Lipids in colonic mucosa of conventional, germ-free and colonized germ-free mice after acute restraint stress

This covers the later-eluting, mostly lipid portion of an untargeted metabolomics survey of colonic mucosal scrapings from adult male C57BL/6 mice. Mice were conventional, germ-free, or germ-free animals colonized at weaning by exposure to used bedding from conventional mice, and were either unstressed or subjected to 15 minutes of tube restraint and sampled immediately or 45 minutes afterwards. Acylcarnitines carry fatty acids into mitochondria for oxidation, and acylcholines are choline esters of fatty acids.

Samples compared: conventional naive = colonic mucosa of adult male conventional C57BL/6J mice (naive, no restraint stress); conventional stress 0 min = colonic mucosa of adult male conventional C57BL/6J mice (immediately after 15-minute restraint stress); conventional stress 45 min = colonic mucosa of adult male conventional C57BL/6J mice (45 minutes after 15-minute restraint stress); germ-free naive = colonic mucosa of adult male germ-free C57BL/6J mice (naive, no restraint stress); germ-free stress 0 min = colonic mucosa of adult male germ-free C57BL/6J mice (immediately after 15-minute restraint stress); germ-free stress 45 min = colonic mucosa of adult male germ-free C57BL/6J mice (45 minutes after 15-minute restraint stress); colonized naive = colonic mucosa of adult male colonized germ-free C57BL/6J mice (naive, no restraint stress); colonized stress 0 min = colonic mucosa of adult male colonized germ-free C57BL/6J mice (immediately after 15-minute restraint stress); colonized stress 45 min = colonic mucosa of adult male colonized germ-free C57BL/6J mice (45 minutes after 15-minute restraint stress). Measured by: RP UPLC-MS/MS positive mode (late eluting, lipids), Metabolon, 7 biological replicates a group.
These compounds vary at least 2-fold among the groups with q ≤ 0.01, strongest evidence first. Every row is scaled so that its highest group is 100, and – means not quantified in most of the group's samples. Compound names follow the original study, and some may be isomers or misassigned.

metabolite,conventional naive,conventional stress 0 min,conventional stress 45 min,germ-free naive,germ-free stress 0 min,germ-free stress 45 min,colonized naive,colonized stress 0 min,colonized stress 45 min
Linoleoylcholine (tentative),5,3,5,31,35,100,4,4,4
Oleoylcholine,8,6,11,36,50,100,8,5,8
Palmitoylcholine,16,12,24,62,49,100,16,15,20
SM 36:0;O2 (tentative),30,26,30,64,72,100,35,23,34
CAR 16:0,16,15,29,48,74,100,22,26,34
Cer 18:0;O2/16:0,41,26,31,78,78,100,39,28,49
CAR 20:4,23,19,28,59,69,100,17,27,26
SM 18:0;O2/16:0 (tentative),44,34,34,87,89,100,43,34,44
CAR 18:2 (tentative),19,20,29,67,85,100,21,24,22
CAR 14:0,17,16,22,43,83,100,26,28,25
SM 35:1;O2,74,100,85,35,30,39,61,55,62
CAR 18:1,24,20,38,50,82,100,29,33,39
CAR 18:0,27,24,48,58,93,100,53,47,73
LPE 18:0,50,40,49,78,90,100,55,55,67
N-Oleoyl alanine,33,17,23,100,72,66,17,28,39
SM 33:1;O2 (tentative),87,97,100,44,52,60,75,74,81
CAR 16:0;OH,30,22,38,56,71,100,49,46,53
CAR 20:3 (tentative),29,20,35,70,93,100,34,45,38
LPE 18:2 (tentative),47,37,45,84,96,100,48,46,57
CAR 18:1;OH,23,22,43,50,78,100,33,45,48
Oleoyl ethanolamide,46,42,41,100,76,77,32,32,41
Phytosphingosine,41,44,61,83,85,100,39,47,55
CAR 16:1 (tentative),26,21,41,48,62,100,30,34,31
LPC 18:3 (tentative),54,36,38,84,100,86,38,27,50
LPE 18:1,54,36,41,69,100,87,57,55,69
LPE P-16:0 (tentative),57,38,43,71,100,87,72,66,89
CAR 20:0 (tentative),45,36,66,57,91,83,89,80,100
LPC 18:2,49,36,39,74,100,82,42,33,53
CAR 17:0 (tentative),31,31,43,57,95,100,52,52,80
LPC P-16:0 (tentative),76,34,48,80,97,83,89,57,100
LPC 16:1 (tentative),42,20,24,56,100,79,46,37,60
LPE P-18:1 (tentative),82,42,47,74,97,89,83,73,100
CAR 22:0 (tentative),43,30,40,68,68,100,69,70,91
CAR 22:1 (tentative),49,31,67,41,49,63,73,62,100
PE 16:0/16:0 (tentative),68,75,92,49,44,74,81,64,100
PC 18:2/18:3 (tentative),76,91,76,86,100,91,40,42,58
Cer 18:1;O2/17:0 (tentative),97,100,81,55,40,53,86,60,100
PC P-16:0/16:1 (tentative),72,55,59,46,74,63,100,75,99
DG 18:2_18:2 (tentative),46,58,36,100,69,87,25,22,29
Retinol,52,51,42,85,100,98,36,50,77
Cer t18:0/18:0 (tentative),62,53,54,49,44,76,71,59,100
SM 18:1;O2/18:0,65,100,80,59,42,70,61,70,65
SM 38:1;O2 (tentative),67,96,100,58,43,78,65,65,86

Acylcholines (linoleoyl-, oleoyl- and palmitoylcholine) and many long-chain acylcarnitines are highest in germ-free mucosa, most of all 45 minutes after restraint, whereas conventional and colonized mice show lower, similar levels. A few sphingomyelins run the other way, being lower in germ-free mice.